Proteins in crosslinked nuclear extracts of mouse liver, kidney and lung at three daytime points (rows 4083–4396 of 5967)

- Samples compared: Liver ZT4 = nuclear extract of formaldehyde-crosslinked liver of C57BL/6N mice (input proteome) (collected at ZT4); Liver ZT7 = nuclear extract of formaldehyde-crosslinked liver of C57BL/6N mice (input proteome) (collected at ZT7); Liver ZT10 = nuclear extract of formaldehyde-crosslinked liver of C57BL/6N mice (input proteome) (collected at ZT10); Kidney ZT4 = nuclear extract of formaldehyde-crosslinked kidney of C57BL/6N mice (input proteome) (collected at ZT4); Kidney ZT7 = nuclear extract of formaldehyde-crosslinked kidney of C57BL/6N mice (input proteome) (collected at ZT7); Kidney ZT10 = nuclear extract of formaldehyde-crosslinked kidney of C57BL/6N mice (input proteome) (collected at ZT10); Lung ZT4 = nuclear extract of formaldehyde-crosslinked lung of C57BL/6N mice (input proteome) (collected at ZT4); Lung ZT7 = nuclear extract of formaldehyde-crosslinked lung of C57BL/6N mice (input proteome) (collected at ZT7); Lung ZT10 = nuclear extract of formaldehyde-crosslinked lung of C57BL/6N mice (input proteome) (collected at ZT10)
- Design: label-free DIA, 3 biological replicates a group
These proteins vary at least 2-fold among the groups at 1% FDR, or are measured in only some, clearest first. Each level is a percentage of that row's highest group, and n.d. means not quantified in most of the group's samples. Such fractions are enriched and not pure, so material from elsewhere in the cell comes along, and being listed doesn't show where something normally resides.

gene name,name,Liver ZT4,Liver ZT7,Liver ZT10,Kidney ZT4,Kidney ZT7,Kidney ZT10,Lung ZT4,Lung ZT7,Lung ZT10
Hnrnpa2b1,Heterogeneous nuclear ribonucleoproteins A2/B1,98,100,46,93,80,43,38,34,40
Gmppa,Mannose-1-phosphate guanylyltransferase regulatory subunit alpha,50,78,86,40,42,100,70,98,44
Ptprd,Receptor-type tyrosine-protein phosphatase delta,92,82,100,61,61,62,41,46,46
Fbp1,"Fructose-1,6-bisphosphatase 1",40,23,100,43,51,54,n.d.,n.d.,n.d.
Vasn,Vasorin,n.d.,n.d.,n.d.,71,50,33,95,100,80
C7,Complement component C7,n.d.,46,n.d.,26,31,n.d.,87,100,51
Rcc1,Regulator of chromosome condensation,85,94,45,83,100,71,51,38,50
Ctsg,Cathepsin G,n.d.,n.d.,n.d.,n.d.,n.d.,n.d.,55,100,36
Zbtb7a,Zinc finger and BTB domain-containing protein 7A,100,85,65,57,79,36,51,61,77
Cltb,Clathrin light chain B,38,31,21,100,77,36,44,47,38
Ppib,Peptidyl-prolyl cis-trans isomerase B,81,100,62,54,30,38,39,53,35
Farp2,"FERM, ARHGEF and pleckstrin domain-containing protein 2",49,100,74,49,59,80,19,22,37
Dusp3,Dual specificity protein phosphatase 3,45,51,44,66,59,41,100,100,77
rp9,Retinitis pigmentosa 9 protein homolog,87,100,36,53,51,27,32,31,33
Erbb3,Receptor tyrosine-protein kinase erbB-3,90,100,97,35,31,28,58,55,53
Tomm6,Mitochondrial import receptor subunit TOM6 homolog,52,25,53,100,75,63,n.d.,n.d.,n.d.
Slain2,SLAIN motif-containing protein 2,60,69,60,57,63,37,88,93,100
Ubac2,Ubiquitin-associated domain-containing protein 2,29,46,43,29,31,100,24,27,21
Rpe,Ribulose-phosphate 3-epimerase,36,27,38,48,41,28,67,100,49
Q922M7,Ashwin,96,100,51,56,79,26,88,79,86
Mug2,Murinoglobulin-2,36,22,42,100,86,67,n.d.,n.d.,n.d.
Necap2,Adaptin ear-binding coat-associated protein 2,49,32,42,73,84,40,87,100,74
Zkscan1,Zinc finger protein with KRAB and SCAN domains 1,46,67,45,95,100,76,31,34,43
Brix1,Ribosome biogenesis protein BRX1 homolog,57,100,71,29,57,59,40,24,59
Sirt4,"NAD-dependent protein lipoamidase sirtuin-4, mitochondrial",56,44,66,81,80,100,n.d.,n.d.,n.d.
Calr,Calreticulin,46,28,47,36,30,37,61,100,48
Fibp,Acidic fibroblast growth factor intracellular-binding protein,33,59,45,67,58,100,94,98,96
Camk1d,Calcium/calmodulin-dependent protein kinase type 1D,45,71,51,28,44,31,92,100,54
Unc119,Protein unc-119 homolog A,n.d.,37,22,36,21,24,92,100,50
Clta,Clathrin light chain A,38,39,19,100,77,40,35,47,33
Snta1,Alpha-1-syntrophin,34,50,38,100,79,77,72,61,64
Tmem38b,Trimeric intracellular cation channel type B,65,81,100,n.d.,33,42,34,27,36
Letm1,Mitochondrial proton/calcium exchanger protein,100,31,94,52,60,74,38,55,45
Rsrp1,Arginine/serine-rich protein 1,65,95,37,100,55,23,28,n.d.,21
Gpat4,Glycerol-3-phosphate acyltransferase 4,44,63,100,16,23,92,28,n.d.,28
Pik3c3,Phosphatidylinositol 3-kinase catalytic subunit type 3,48,87,77,49,33,56,70,79,100
Zhx2,Zinc fingers and homeoboxes protein 2,90,100,59,76,96,46,44,38,55
Igfals,Insulin-like growth factor-binding protein complex acid labile subunit,66,74,100,63,36,70,71,77,85
Hars2,"Histidine--tRNA ligase, mitochondrial",32,26,39,50,49,100,27,42,26
Cir1,Corepressor interacting with RBPJ 1,90,64,77,71,100,55,58,29,44
Zc3hc1,Zinc finger C3HC-type protein 1,79,100,38,71,63,52,36,36,35
Sik3,Serine/threonine-protein kinase SIK3,70,79,76,82,100,66,52,46,37
Lamp3,Lysosome-associated membrane glycoprotein 3,n.d.,n.d.,n.d.,n.d.,n.d.,n.d.,76,100,45
Edc4,Enhancer of mRNA-decapping protein 4,51,49,43,28,38,47,62,57,100
P4hb,Protein disulfide-isomerase,100,54,85,49,41,35,60,77,37
Cnot1,CCR4-NOT transcription complex subunit 1,74,87,88,30,50,64,69,68,100
Cactin,Splicing factor Cactin,81,100,43,58,68,46,42,35,61
Igf2r,Cation-independent mannose-6-phosphate receptor,55,48,51,97,97,100,83,97,85
Atp11b,Phospholipid-transporting ATPase IF,n.d.,n.d.,64,n.d.,27,100,52,34,n.d.
Dxo,Decapping and exoribonuclease protein,99,97,70,79,74,100,30,52,49
Traf7,E3 ubiquitin-protein ligase TRAF7,n.d.,n.d.,n.d.,29,22,54,81,83,100
Fscn1,Fascin,40,41,49,26,34,100,40,39,33
Braf,Serine/threonine-protein kinase B-raf,37,49,55,73,81,87,100,95,83
Comtd1,Catechol O-methyltransferase domain-containing protein 1,n.d.,n.d.,46,79,69,100,37,45,27
Wdr6,tRNA (34-2'-O)-methyltransferase regulator WDR6,22,48,49,n.d.,31,100,87,75,71
Naa38,"N-alpha-acetyltransferase 38, NatC auxiliary subunit",19,42,25,100,66,28,33,33,29
Ctu2,Cytoplasmic tRNA 2-thiolation protein 2,75,90,76,54,54,100,35,46,54
Pde4d,"3',5'-cyclic-AMP phosphodiesterase 4D",n.d.,n.d.,n.d.,36,34,42,100,86,75
Asns,Asparagine synthetase [glutamine-hydrolyzing],n.d.,34,42,16,24,48,84,100,60
Chid1,Chitinase domain-containing protein 1,57,64,69,43,40,100,49,61,47
Commd10,COMM domain-containing protein 10,43,60,38,100,66,51,39,30,29
Vtn,Vitronectin,52,74,64,72,62,34,100,90,95
Nrdc,Nardilysin,30,40,71,35,44,85,82,100,62
Palm3,Paralemmin-3,n.d.,10,n.d.,42,35,20,94,100,68
Arhgap10,Rho GTPase-activating protein 10,n.d.,n.d.,n.d.,66,88,100,39,41,54
Sphk2,Sphingosine kinase 2,91,100,99,51,50,70,42,44,41
Itgam,Integrin alpha-M,n.d.,n.d.,n.d.,20,n.d.,n.d.,70,100,41
Tbc1d22b,"TBC1 domain family, member 22B",n.d.,n.d.,n.d.,73,67,100,35,39,35
Ybx1,Y-box-binding protein 1,96,100,75,98,95,38,34,42,36
Gpc4,Glypican-4,48,49,35,100,81,62,67,76,66
Dhx16,RNA helicase,83,100,55,31,44,61,37,32,47
Nek9,Serine/threonine-protein kinase Nek9,32,36,56,43,43,58,90,83,100
Hycc2,Hyccin 2,32,66,40,70,86,100,47,49,58
Pip4k2a,Phosphatidylinositol 5-phosphate 4-kinase type-2 alpha,52,49,68,34,42,61,96,100,83
Ugt3a2,UDP-glucuronosyltransferase 3A2,39,47,49,63,67,100,n.d.,n.d.,n.d.
Ddx51,ATP-dependent RNA helicase DDX51,89,100,68,19,29,27,n.d.,n.d.,n.d.
Nup93,Nuclear pore complex protein Nup93,95,100,62,55,66,74,42,36,53
Asph,Aspartyl/asparaginyl beta-hydroxylase,100,99,85,55,50,53,50,52,63
Mad1l1,Mitotic spindle assembly checkpoint protein MAD1,98,100,59,71,87,68,53,39,68
Tuba4a,Tubulin alpha-4A chain,41,56,59,85,96,100,65,60,58
Irf2bp1,Interferon regulatory factor 2-binding protein 1,66,59,41,69,100,58,87,68,90
Magoh/Magohb,Protein mago nashi homolog,54,65,30,100,49,42,39,32,32
Mob3a,MOB kinase activator 3A,54,69,79,29,28,69,70,100,57
Chtop,Chromatin target of PRMT1 protein,52,97,35,100,88,24,31,32,38
Dalrd3,DALR anticodon-binding domain-containing protein 3,42,70,100,28,44,95,23,18,19
St3gal5,"Lactosylceramide alpha-2,3-sialyltransferase",67,66,100,n.d.,n.d.,n.d.,n.d.,n.d.,28
Fth1,Ferritin heavy chain,59,40,71,100,54,48,38,46,33
Wapl,Wings apart-like protein homolog,80,100,76,33,47,60,44,41,63
Rpia,Ribose-5-phosphate isomerase,21,n.d.,45,100,55,96,69,95,71
Uba5,Ubiquitin-like modifier-activating enzyme 5,32,51,83,40,57,75,79,100,56
Nckipsd,NCK-interacting protein with SH3 domain,32,61,65,47,68,82,88,68,100
Pcbd2,Pterin-4-alpha-carbinolamine dehydratase 2,77,48,57,100,88,58,42,44,26
Sqor,"Sulfide:quinone oxidoreductase, mitochondrial",50,42,94,49,60,100,31,28,28
Mindy2,Ubiquitin carboxyl-terminal hydrolase MINDY-2,n.d.,n.d.,n.d.,27,40,100,44,64,43
Jagn1,Protein jagunal homolog 1,38,66,56,34,23,100,23,33,31
Nup62,Nuclear pore glycoprotein p62,62,67,20,100,65,24,33,29,31
Snx21,Sorting nexin-21,37,48,27,100,73,52,58,77,66
Rbmxl1,"RNA binding motif protein, X-linked-like-1",81,100,62,87,77,41,47,39,60
Cope,Coatomer subunit epsilon,59,100,84,71,56,55,44,42,36
Anapc1,Anaphase-promoting complex subunit 1,30,44,46,27,44,70,78,70,100
Numbl,Numb-like protein,n.d.,18,n.d.,29,24,n.d.,96,100,85
Nmral1,NmrA-like family domain-containing protein 1,73,100,84,73,63,47,46,49,36
Smyd5,Protein-lysine N-trimethyltransferase SMYD5,92,88,100,56,54,67,47,50,46
Tln2,Talin-2,53,50,45,83,100,71,66,51,86
Lclat1,Lysocardiolipin acyltransferase 1,60,53,84,27,25,100,56,69,71
Mndal,Myeloid cell nuclear differentiation antigen-like protein,44,49,51,30,37,81,74,69,100
Arpc5,Actin-related protein 2/3 complex subunit 5,45,37,31,49,46,30,83,100,75
Arhgef25,Rho guanine nucleotide exchange factor 25,n.d.,n.d.,100,n.d.,n.d.,n.d.,19,36,31
Igf2bp2,Insulin-like growth factor 2 mRNA-binding protein 2,n.d.,35,35,69,86,65,84,100,96
Ilrun,Protein ILRUN,86,73,100,51,55,43,39,48,30
Dtd2,D-aminoacyl-tRNA deacylase 2,73,72,100,52,64,55,44,34,41
Pik3cb,"Phosphatidylinositol 4,5-bisphosphate 3-kinase catalytic subunit beta isoform",43,60,98,38,47,68,100,94,89
C8g,Complement component C8 gamma chain,62,77,100,30,27,34,52,65,38
Ddx21,Nucleolar RNA helicase 2,100,90,82,28,48,39,44,35,74
Stk16,Serine/threonine-protein kinase 16,65,100,97,70,63,91,55,42,48
Plin3,Perilipin-3,71,41,73,47,60,31,88,100,49
Manba,Beta-mannosidase,15,25,31,31,32,100,n.d.,n.d.,33
Sox17,Transcription factor SOX-17,n.d.,n.d.,n.d.,49,33,n.d.,73,75,100
Prex1,"Phosphatidylinositol 3,4,5-trisphosphate-dependent Rac exchanger 1 protein",66,60,n.d.,52,27,27,100,97,93
Pank1,Pantothenate kinase 1,54,64,47,54,84,100,32,36,n.d.
Gm12250,Interferon-gamma-inducible GTPase 10,85,90,100,n.d.,20,20,62,77,45
Vma22,Vacuolar ATPase assembly protein VMA22,78,52,66,90,63,23,68,100,n.d.
Wdfy3,WD repeat and FYVE domain-containing protein 3,22,28,41,38,54,100,34,36,50
Dpp9,Dipeptidyl peptidase 9,46,68,100,27,26,77,62,62,46
Akap9,A-kinase anchor protein 9,58,55,47,75,100,65,51,39,55
Lrmda,Leucine-rich melanocyte differentiation-associated protein,n.d.,n.d.,n.d.,61,100,24,n.d.,n.d.,n.d.
8030462N17Rik,"Isoform of Q8BH50, RIKEN cDNA 8030462N17 gene",n.d.,n.d.,n.d.,27,23,n.d.,100,69,83
Ide,Insulin-degrading enzyme,77,62,100,34,74,88,47,72,37
Agap1,"Arf-GAP with GTPase, ANK repeat and PH domain-containing protein 1",n.d.,27,45,55,60,93,75,78,100
Nme7,Nucleoside diphosphate kinase homolog 7,33,43,43,29,46,51,100,86,87
Khsrp,Far upstream element-binding protein 2,100,66,44,51,70,30,41,43,44
Ppm1k,Protein phosphatase Mn(2+)-dependent 1K,81,62,100,n.d.,n.d.,48,n.d.,n.d.,34
Actr8,Actin-related protein 8,65,85,100,33,52,81,57,62,99
Crebrf,CREB3 regulatory factor,48,n.d.,n.d.,61,100,19,41,n.d.,67
Dnajb2,DnaJ homolog subfamily B member 2,87,63,67,79,47,30,96,100,76
Zkscan3,Zinc finger protein with KRAB and SCAN domains 3,62,100,53,52,68,31,23,29,40
Snrpd1,Small nuclear ribonucleoprotein Sm D1,39,100,44,33,46,97,29,26,33
Tbc1d4,TBC1 domain family member 4,35,31,47,52,53,100,76,55,74
Znf622,Cytoplasmic 60S subunit biogenesis factor ZNF622,68,100,76,34,46,32,33,36,28
Ccl6,C-C motif chemokine 6,21,16,n.d.,20,n.d.,19,30,100,28
Ptbp3,Polypyrimidine tract-binding protein 3,85,100,76,42,45,63,40,40,60
Oxr1,Oxidation resistance protein 1,53,31,53,31,32,33,90,100,72
Cyb5b,Cytochrome b5 type B,84,35,70,100,93,38,51,51,33
F7,Coagulation factor VII,96,77,100,40,n.d.,29,50,61,54
Lrif1,Ligand-dependent nuclear receptor-interacting factor 1,n.d.,n.d.,n.d.,100,73,n.d.,21,n.d.,n.d.
Gbp5,Guanylate-binding protein 5,31,n.d.,34,n.d.,46,38,89,92,100
Fgd6,"FYVE, RhoGEF and PH domain-containing protein 6",74,96,100,n.d.,n.d.,n.d.,30,43,34
Tapt1,Transmembrane anterior posterior transformation protein 1,65,70,100,24,21,56,67,65,77
Chpt1,Cholinephosphotransferase 1,n.d.,n.d.,n.d.,33,39,100,n.d.,n.d.,n.d.
Sh3bp4,SH3 domain-binding protein 4,n.d.,n.d.,n.d.,n.d.,n.d.,24,71,66,100
Eif3g,Eukaryotic translation initiation factor 3 subunit G,77,100,66,79,67,63,41,39,46
Arhgef5,Rho guanine nucleotide exchange factor 5,42,38,48,91,100,96,72,82,84
Hs3st3a1,Heparan sulfate glucosamine 3-O-sulfotransferase 3A1,n.d.,100,76,n.d.,n.d.,n.d.,n.d.,16,29
Ift81,Intraflagellar transport protein 81 homolog,58,100,92,51,61,46,36,36,44
Snx29,Sorting nexin-29,n.d.,26,n.d.,95,75,100,45,33,n.d.
Nono,Non-POU domain-containing octamer-binding protein,83,100,57,88,96,69,52,48,69
Dnajc21,DnaJ homolog subfamily C member 21,97,100,82,83,87,40,n.d.,35,48
Nsrp1,Nuclear speckle splicing regulatory protein 1,77,100,39,83,82,43,35,32,47
Psmb2,Proteasome subunit beta type-2,78,80,100,43,50,55,76,99,75
Q80X32,UPF0461 protein C5orf24 homolog,60,64,30,85,100,62,83,90,88
Ctsd,Cathepsin D,65,60,73,100,64,52,47,51,30
Ahcyl1,S-adenosylhomocysteine hydrolase-like protein 1,20,32,76,46,58,100,56,55,68
Spast,Spastin,50,80,61,29,47,43,51,95,100
Kptn,KICSTOR complex protein kaptin,60,61,100,53,68,65,54,49,28
Cnnm2,Metal transporter CNNM2,n.d.,n.d.,n.d.,36,45,100,29,n.d.,27
Poglut2,Protein O-glucosyltransferase 2,38,34,n.d.,24,23,67,90,100,76
Atf1,Cyclic AMP-dependent transcription factor ATF-1,99,100,67,91,67,32,54,31,66
Pcmtd1,Protein-L-isoaspartate O-methyltransferase domain-containing protein 1,77,68,100,58,46,48,28,54,42
Orm1,Alpha-1-acid glycoprotein 1,60,90,91,100,28,n.d.,42,32,n.d.
Eif3b,Eukaryotic translation initiation factor 3 subunit B,67,100,81,47,56,82,41,42,55
Fpgs,"Folylpolyglutamate synthase, mitochondrial",65,99,100,58,48,68,22,37,n.d.
Palld,Palladin,47,50,42,71,75,60,100,82,98
Trim24,Transcription intermediary factor 1-alpha,90,61,77,55,73,100,52,27,n.d.
Polr2l,"DNA-directed RNA polymerases I, II, and III subunit RPABC5",23,50,23,100,46,21,37,35,20
Znf800,Zinc finger protein 800,70,100,41,n.d.,47,49,29,33,46
Scrn3,Secernin-3,49,36,100,47,47,36,42,65,40
Ecd,Protein ecdysoneless homolog,59,100,70,62,65,56,38,37,37
Rab5b,Ras-related protein Rab-5B,39,36,55,41,32,64,72,100,71
Tmem33,Transmembrane protein 33,70,100,90,33,50,99,45,84,73
Ift46,Intraflagellar transport protein 46 homolog,n.d.,n.d.,n.d.,100,73,30,86,71,69
Dis3l,DIS3-like exonuclease 1,59,93,100,n.d.,36,60,39,19,40
Mical2,[F-actin]-monooxygenase MICAL2,25,34,n.d.,n.d.,n.d.,n.d.,79,76,100
Tcerg1,Transcription elongation regulator 1,100,94,50,69,75,50,47,36,57
Scarf2,Scavenger receptor class F member 2,n.d.,n.d.,n.d.,43,29,n.d.,93,92,100
Htra2,"Serine protease HTRA2, mitochondrial",64,40,34,100,54,48,39,46,29
Znf281,Zinc finger protein 281,96,100,64,43,50,29,34,51,56
Meaf6,Chromatin modification-related protein MEAF6,53,69,25,100,69,35,65,39,50
Trappc4,Trafficking protein particle complex subunit 4,43,54,38,52,54,100,92,88,88
Nfic,Nuclear factor 1 C-type,67,100,64,41,39,60,40,50,48
Igkv4-59,Immunoglobulin kappa chain variable 4-70,100,n.d.,59,75,31,n.d.,29,82,93
Clstn1,Calsyntenin-1,n.d.,n.d.,n.d.,46,34,44,73,100,82
Sgca,Alpha-sarcoglycan,n.d.,n.d.,n.d.,n.d.,n.d.,n.d.,100,10,16
Gna12,Guanine nucleotide-binding protein subunit alpha-12,n.d.,25,32,31,25,53,71,69,100
Fads6,Fatty acid desaturase 6,59,100,83,n.d.,n.d.,20,n.d.,n.d.,n.d.
Sash3,SAM and SH3 domain-containing protein 3,n.d.,n.d.,n.d.,n.d.,23,n.d.,76,100,59
Zrsr2-ps1,U2 small nuclear ribonucleoprotein auxiliary factor 35 kDa subunit-related protein 2-like,77,100,49,79,72,72,39,33,37
Gimap5,GTPase IMAP family member 5,57,26,85,100,71,82,28,77,98
Abt1,Activator of basal transcription 1,43,66,n.d.,n.d.,35,17,39,100,n.d.
Apof,Apolipoprotein F,100,74,71,87,41,38,30,28,36
Eif3f,Eukaryotic translation initiation factor 3 subunit F,64,100,60,58,71,48,45,37,48
Ado,2-aminoethanethiol dioxygenase,26,53,52,51,59,46,76,100,62
Arl6ip4,ADP-ribosylation factor-like protein 6-interacting protein 4,68,74,32,100,86,28,28,32,37
A430005L14Rik,"Isoform of Q80WR5, RIKEN cDNA A430005L14 gene",82,100,n.d.,57,58,24,n.d.,n.d.,39
Zfp362,Zinc finger protein 362,19,42,65,43,39,53,64,58,100
Txlng,Gamma-taxilin,73,100,69,36,45,30,35,34,47
Tp53inp2,Tumor protein p53-inducible nuclear protein 2,40,76,50,100,71,48,21,29,33
Fam98c,"Family with sequence similarity 98, member C",82,100,76,78,84,51,45,40,55
Uxs1,UDP-glucuronic acid decarboxylase 1,47,49,44,100,70,100,53,41,55
Arpc3,Actin-related protein 2/3 complex subunit 3,46,56,63,60,52,50,85,100,81
Rangap1,Ran GTPase-activating protein 1,100,97,74,65,76,47,51,51,57
Zdhhc8,Palmitoyltransferase ZDHHC8,n.d.,n.d.,n.d.,n.d.,26,n.d.,62,69,100
Exosc3,Exosome complex component RRP40,79,100,62,45,49,48,44,35,42
Clint1,Clathrin interactor 1,40,31,30,100,71,46,45,45,42
Plekha5,"Pleckstrin homology domain containing, family A member 5",92,100,72,54,71,58,54,44,65
Snap47,Synaptosomal-associated protein 47,57,100,95,50,64,77,44,49,40
Scyl3,Protein-associating with the carboxyl-terminal domain of ezrin,93,100,98,51,93,80,55,59,41
C2cd5,C2 domain-containing protein 5,n.d.,38,n.d.,26,23,48,93,89,100
Focad,Focadhesin,54,100,91,30,42,71,52,37,52
C1ra,Complement C1r-A subcomponent,42,90,60,n.d.,32,n.d.,87,100,44
Extl2,Exostosin-like 2,n.d.,38,30,100,80,71,35,45,34
Dohh,Deoxyhypusine hydroxylase,72,69,86,100,100,64,42,44,31
Ipo11,Importin-11,38,57,100,34,37,83,59,61,54
Setd2,Histone-lysine N-methyltransferase SETD2,100,98,43,58,68,56,33,37,48
Hps6,BLOC-2 complex member HPS6,29,59,40,69,62,80,68,100,79
Srsf1,Serine/arginine-rich splicing factor 1,92,89,48,79,100,33,42,37,41
Pbx1,Pre-B-cell leukemia transcription factor 1,n.d.,n.d.,n.d.,53,59,46,86,100,96
Rab14,Ras-related protein Rab-14,38,42,62,69,52,96,68,100,77
Znf740,Zinc finger protein 740,63,70,20,100,66,72,80,67,74
Ppig,Peptidyl-prolyl cis-trans isomerase G,87,95,61,74,100,53,58,42,70
Pde7a,"High affinity 3',5'-cyclic-AMP phosphodiesterase 7A",n.d.,37,30,99,100,61,n.d.,n.d.,n.d.
Paf1,RNA polymerase II-associated factor 1 homolog,85,100,42,75,82,41,39,35,42
Armt1,Damage-control phosphatase ARMT1,46,42,100,57,52,69,60,82,38
Tmco1,Calcium load-activated calcium channel,47,100,65,23,28,44,26,26,29
Apaf1,Apoptotic protease-activating factor 1,n.d.,35,50,n.d.,n.d.,44,100,88,97
Pdia6,Protein disulfide-isomerase A6,70,56,58,59,43,30,99,100,63
Mrpl20,Large ribosomal subunit protein bL20m,58,52,100,51,44,90,21,n.d.,n.d.
Bloc1s5,Biogenesis of lysosome-related organelles complex 1 subunit 5,40,43,27,100,60,49,36,34,23
Topors,E3 ubiquitin-protein ligase Topors,64,100,42,35,40,24,n.d.,n.d.,n.d.
Tmem256,Transmembrane protein 256,56,72,100,25,47,73,24,29,n.d.
Nup153,Nuclear pore complex protein Nup153,88,100,45,76,91,45,40,41,57
Inpp4a,Inositol polyphosphate-4-phosphatase type I A,30,55,42,47,30,29,76,72,100
Usp24,Ubiquitin carboxyl-terminal hydrolase 24,49,57,77,46,56,100,32,29,37
Rabgap1,Rab GTPase-activating protein 1,38,32,46,47,70,90,91,96,100
Nop9,Nucleolar protein 9,53,100,50,39,38,42,19,29,66
Ppm1a,Protein phosphatase 1A,90,86,100,95,74,54,53,57,32
Iars1,"Isoleucine--tRNA ligase, cytoplasmic",54,76,100,25,38,62,31,31,37
Tbc1d24,TBC1 domain family member 24,57,75,100,16,24,67,36,45,34
Tubal3,Tubulin alpha chain-like 3,n.d.,44,n.d.,29,34,35,53,100,64
M6pr,Cation-dependent mannose-6-phosphate receptor,36,23,35,100,51,51,60,65,40
Cul4a,Cullin-4A,65,83,100,31,36,76,45,39,46
Polr2d,DNA-directed RNA polymerase II subunit RPB4,35,100,n.d.,57,37,23,37,78,58
Fndc3b,Fibronectin type III domain-containing protein 3B,53,70,40,32,32,56,89,75,100
Ddx54,ATP-dependent RNA helicase DDX54,25,42,36,n.d.,n.d.,n.d.,60,100,n.d.
Dhx57,Putative ATP-dependent RNA helicase DHX57,37,58,94,19,34,68,61,50,100
Rbsn,Rabenosyn-5,39,54,46,41,52,71,77,69,100
Eif3h,Eukaryotic translation initiation factor 3 subunit H,65,100,95,41,54,99,40,31,41
Rmnd1,Required for meiotic nuclear division protein 1 homolog,55,30,67,39,33,100,27,31,n.d.
Casp2,Caspase-2,n.d.,32,n.d.,41,48,43,100,90,65
Ppp2r3a,3222402P14Rik protein,27,52,60,77,100,68,n.d.,37,69
Golm2,Protein GOLM2,n.d.,n.d.,n.d.,100,71,44,95,79,65
Creb1,Cyclic AMP-responsive element-binding protein 1,59,39,46,58,52,29,80,100,86
Rassf7,Ras association domain-containing protein 7,65,47,66,37,22,54,79,69,100
Cflar,CASP8 and FADD-like apoptosis regulator,n.d.,41,34,n.d.,22,n.d.,80,100,64
Sh3pxd2a,SH3 and PX domain-containing protein 2A,29,n.d.,38,85,21,55,100,75,100
Gabpa,GA-binding protein alpha chain,44,65,39,61,51,47,78,100,72
Ctdp1,RNA polymerase II subunit A C-terminal domain phosphatase,55,45,54,55,64,86,90,100,92
Spice1,Spindle and centriole-associated protein 1,n.d.,n.d.,n.d.,42,60,35,77,40,100
Banf1,Barrier-to-autointegration factor,39,42,21,100,44,26,50,51,37
Nmt1,Glycylpeptide N-tetradecanoyltransferase 1,63,95,100,42,48,59,34,37,39
Adck1,AarF domain-containing protein kinase 1,23,23,47,33,29,100,34,44,39
Mars1,"Methionine--tRNA ligase, cytoplasmic",55,84,100,35,45,67,27,25,31
Mllt10,Protein AF-10,81,100,81,90,78,32,41,29,n.d.
Qsox2,Sulfhydryl oxidase 2,31,23,35,44,42,40,100,99,69
H2bc18,Histone H2B type 2-B,64,59,39,84,78,60,77,62,100
Sorbs1,Sorbin and SH3 domain-containing protein 1,63,79,45,100,98,39,71,69,95
Siae,Sialate O-acetylesterase,46,26,43,100,65,44,71,75,47
Trim2,Tripartite motif-containing protein 2,61,62,39,73,100,89,54,54,71
Kif3b,Kinesin-like protein KIF3B,45,80,40,100,96,92,73,75,76
Fuca1,Tissue alpha-L-fucosidase,n.d.,n.d.,n.d.,60,53,100,32,30,n.d.
Hsd11b2,11-beta-hydroxysteroid dehydrogenase type 2,n.d.,19,n.d.,73,56,100,n.d.,n.d.,n.d.
Hs1bp3,HCLS1-binding protein 3,45,54,70,89,100,97,73,88,66
Ccdc124,Coiled-coil domain-containing protein 124,94,100,50,92,63,30,30,31,32
Sf3a1,Splicing factor 3A subunit 1,93,97,41,100,75,40,40,38,42
Nlrx1,NLR family member X1,76,35,71,46,33,86,73,94,100
Myoz2,Myozenin-2,n.d.,n.d.,n.d.,n.d.,n.d.,n.d.,100,15,40
Iglc1,Immunoglobulin lambda constant 1,n.d.,n.d.,53,100,20,n.d.,23,28,24
Unc45a,Protein unc-45 homolog A,43,61,57,28,42,85,88,97,100
Ifit1,Antiviral innate immune response effector IFIT1,57,100,89,19,17,39,46,38,50
Usp14,Ubiquitin carboxyl-terminal hydrolase 14,42,32,58,36,40,35,85,100,61
Uprt,Uracil phosphoribosyltransferase homolog,38,58,20,100,67,58,65,74,66
Ttll12,Tubulin--tyrosine ligase-like protein 12,58,45,72,61,69,86,98,100,74
Tomm70,Mitochondrial import receptor subunit TOM70,76,44,100,37,38,49,43,47,51
Pip4p1,"Type 1 phosphatidylinositol 4,5-bisphosphate 4-phosphatase",n.d.,27,45,33,28,33,62,81,100
Polr1f,DNA-directed RNA polymerase I subunit RPA43,100,95,63,65,76,n.d.,n.d.,29,n.d.
Tmem59,Transmembrane protein 59,37,33,44,100,80,50,78,66,75
Ptrhd1,Putative peptidyl-tRNA hydrolase PTRHD1,n.d.,n.d.,n.d.,79,59,53,89,100,43
Prkg1,cGMP-dependent protein kinase 1,n.d.,n.d.,n.d.,n.d.,n.d.,40,88,81,100
Wdfy1,WD repeat and FYVE domain-containing protein 1,24,38,56,29,n.d.,93,81,84,100
Nsf,Vesicle-fusing ATPase,45,56,55,60,70,99,90,97,100
Pcif1,mRNA (2'-O-methyladenosine-N(6)-)-methyltransferase,59,38,49,48,47,79,86,77,100
Psme3,Proteasome activator complex subunit 3,75,97,100,75,91,60,54,48,45
Dffb,DNA fragmentation factor subunit beta,n.d.,n.d.,n.d.,24,n.d.,58,100,97,79
Strip1,Striatin-interacting protein 1,n.d.,27,45,n.d.,38,54,86,80,100
Fitm2,Acyl-coenzyme A diphosphatase FITM2,57,81,100,n.d.,21,41,38,63,52
Cybb,NADPH oxidase 2,24,34,50,n.d.,n.d.,29,74,100,58
Slc51b,Organic solute transporter subunit beta,n.d.,n.d.,n.d.,46,100,23,n.d.,n.d.,n.d.
Arhgap21,Rho GTPase-activating protein 21,75,73,63,74,52,31,77,68,100
Gfra2,GDNF family receptor alpha-2,n.d.,n.d.,n.d.,n.d.,27,n.d.,100,93,66
Il1rap,Interleukin-1 receptor accessory protein,n.d.,n.d.,24,n.d.,n.d.,n.d.,51,100,49
Ric1,Guanine nucleotide exchange factor subunit RIC1,n.d.,73,63,n.d.,22,100,45,45,n.d.
Spata2,Spermatogenesis-associated protein 2,n.d.,n.d.,n.d.,64,100,n.d.,26,31,n.d.
Plg,Plasminogen,54,79,77,59,39,55,84,72,100
Fadd,FAS-associated death domain protein,25,42,29,39,52,38,41,100,45
Ube2v1,Ubiquitin-conjugating enzyme E2 variant 1,27,29,47,100,86,48,69,75,53